**Protein levels in the Mycobacterium tuberculosis reference strain H37Rv and two LAM-lineage clinical isolates**

Whole-cell lysates were prepared from cultures of the laboratory reference strain H37Rv and from two clinical isolates collected in the Western Cape of South Africa. Both isolates belong to the Latin American-Mediterranean (LAM, lineage 4.3) genotype but carry different IS6110 fingerprint families. Proteins were separated by SDS-PAGE, cut into gel slices, digested in-gel with trypsin and measured by spectral counting, so levels are semi-quantitative.

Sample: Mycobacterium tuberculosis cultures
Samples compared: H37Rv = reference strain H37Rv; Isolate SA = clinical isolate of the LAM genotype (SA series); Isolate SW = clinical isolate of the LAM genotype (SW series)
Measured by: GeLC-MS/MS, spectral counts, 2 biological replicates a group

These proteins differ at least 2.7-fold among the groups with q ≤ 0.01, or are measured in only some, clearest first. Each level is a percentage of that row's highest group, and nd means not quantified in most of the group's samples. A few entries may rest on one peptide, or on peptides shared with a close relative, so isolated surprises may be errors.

| id | protein name | H37Rv | Isolate SA | Isolate SW |
| --- | --- | --- | --- | --- |
| Rv1996 | Universal stress protein Rv1996 | 86 | 2 | 100 |
| Rv2258c | S-adenosylmethionine-dependent methyltransferase Rv2258c | 77 | 2 | 100 |
| ahpC | Alkyl hydroperoxide reductase C | 100 | 2 | 6 |
| Rv2101 |  | 100 | 81 | 3 |
| icl | Isocitrate lyase | 100 | 4 | 25 |
| secE2 | Calcium dodecin | 84 | 100 | 4 |
| fadD26 | Long-chain-fatty-acid--AMP ligase FadD26 | 100 | 3 | 10 |
| Rv0484c | Uncharacterized oxidoreductase Rv0484c | 61 | 6 | 100 |
| Rv1883c | Coenzyme Q-binding protein COQ10 START domain-containing protein | 6 | 88 | 100 |
| Rv1687c | Probable conserved ATP-binding protein ABC transporter | 100 | 6 | 4 |
| rip3 | Putative zinc metalloprotease Rip3 | 100 | 9 | 65 |
| Rv1318c | Uncharacterized protein Rv1318c | 5 | 100 | 40 |
| iniA | Isoniazid-induced protein IniA | 100 | 67 | 7 |
| Rv0669c | Neutral ceramidase | 100 | 36 | 5 |
| gdh | NAD-specific glutamate dehydrogenase | 100 | 11 | 91 |
| Rv1179c | Helicase ATP-binding domain-containing protein | 100 | 9 | 7 |
| Rv1618 |  | 7 | 100 | 70 |
| pstS3 | Phosphate-binding protein PstS 3 | 9 | 57 | 100 |
| prfA | Peptide chain release factor 1 | 9 | 100 | 65 |
| esxA | 6 kDa early secretory antigenic target | 11 | 100 | 62 |
| trmB | tRNA (guanine-N(7)-)-methyltransferase | 10 | 100 | 54 |
| Rv1059 |  | 10 | 100 | 74 |
| uvrA | UvrABC system protein A | 100 | 21 | 15 |
| Rv1623c |  | 100 | 9 | nd |
| mycP5 | Mycosin-5 | 11 | 83 | 100 |
| fadD29 | 4-hydroxyphenylalkanoate adenylyltransferase | 100 | 18 | 10 |
| Rv3269 |  | 100 | 18 | 27 |
| Rv1446c |  | 15 | nd | 100 |
| helY | Probable helicase HelY | 100 | 12 | nd |
| Rv0958 |  | 15 | 78 | 100 |
| espG1 | ESX-1 secretion-associated protein EspG1 | 18 | 100 | 62 |
| ribH | 6,7-dimethyl-8-ribityllumazine synthase | 100 | 15 | 13 |
| pks2 | Phthioceranic/hydroxyphthioceranic acid synthase | 100 | 23 | 85 |
| Rv2627c | Uncharacterized protein Rv2627c | 100 | 16 | 53 |
| eis | N-acetyltransferase Eis | 20 | 38 | 100 |
| Rv2467 |  | 100 | 23 | 30 |
| Rv0458 | Probable aldehyde dehydrogenase | 61 | 19 | 100 |
| Rv2380c |  | 100 | 18 | 40 |
| bfrB | Bacterioferritin BfrB | 100 | 21 | 39 |
| ppsA | Phenolphthiocerol/phthiocerol polyketide synthase subunit A | 100 | 24 | 32 |
| zwf2 | Glucose-6-phosphate 1-dehydrogenase 2 | 61 | 16 | 100 |
| accD5 | Biotin-dependent acetyl-/propionyl-coenzyme A carboxylase beta5 subunit | 63 | 23 | 100 |
| gyrA | DNA gyrase subunit A | 100 | 42 | 26 |
| ald | Alanine dehydrogenase | 100 | 17 | 62 |
| Rv3683 |  | 22 | 77 | 100 |
| devS | Oxygen sensor histidine kinase response regulator DevS/DosS | 100 | 22 | 56 |
| Rv3139 |  | 100 | 25 | 60 |
| car | Carboxylic acid reductase | 100 | 27 | 35 |
| metH | Methionine synthase | 100 | 24 | 54 |
| gcvP | Probable glycine dehydrogenase (decarboxylating) | 100 | 31 | 25 |
| glnE | Bifunctional glutamine synthetase adenylyltransferase/adenylyl-removing enzyme | 100 | 31 | 24 |
| esxB | ESAT-6-like protein EsxB | 21 | 100 | 87 |
| polA | DNA polymerase I | 100 | 31 | 28 |
| alaS | Alanine--tRNA ligase | 100 | 30 | 30 |
| Rv3127 | Uncharacterized protein Rv3127 | 65 | 25 | 100 |
| mpa | Proteasome-associated ATPase | 100 | 30 | 24 |
| fadE5 | Broad-specificity linear acyl-CoA dehydrogenase FadE5 | 100 | 36 | 29 |
| valS | Valine--tRNA ligase | 100 | 40 | 29 |
| Rv2531c |  | 100 | 26 | 34 |
| embR | Transcriptional regulatory protein EmbR | 22 | 100 | 96 |
| mpt83 | Cell surface glycolipoprotein MPT83 | 100 | 27 | 23 |
| Rv3401 | Uncharacterized glycosyl hydrolase Rv3401 | 100 | 32 | 34 |
| gyrB | DNA gyrase subunit B | 100 | 44 | 29 |
| Rv1181 |  | 100 | 35 | 80 |
| Rv0613c | Uncharacterized protein | 100 | 44 | 30 |
| leuS | Leucine--tRNA ligase | 100 | 37 | 33 |
| clpB | Chaperone protein ClpB | 100 | 34 | 39 |
| secA2 | Protein translocase subunit SecA 2 | 100 | 36 | 31 |
| ahcY | Adenosylhomocysteinase | 77 | 35 | 100 |
| Rv2030c | Uncharacterized protein Rv2030c | 100 | 33 | 57 |
| Rv1454c |  | 34 | 97 | 100 |
| accA3 | Biotin-dependent acyl-coenzyme A carboxylase alpha3 subunit | 100 | 37 | 77 |
| aceE | Pyruvate dehydrogenase E1 component | 100 | 37 | 44 |
| Rv3140 |  | 94 | 33 | 100 |
| hupB | DNA-binding protein HupB | 37 | 100 | 84 |
| Rv0757 |  | 36 | 100 | 80 |
| nrdE | Ribonucleoside-diphosphate reductase subunit alpha | 100 | 37 | 48 |

H37Rv shows higher levels of alkyl hydroperoxide reductase AhpC, isocitrate lyase and the lipid-synthesis ligases FadD26 and FadD29 than either clinical isolate. In contrast, the ESX-1 secretion proteins EsxA (ESAT-6) and EspG1 are lower in H37Rv than in the isolates, and the universal stress protein Rv1996 is much lower in the SA isolate. All strains were grown in culture, so differences may partly reflect growth state rather than fixed genetic differences.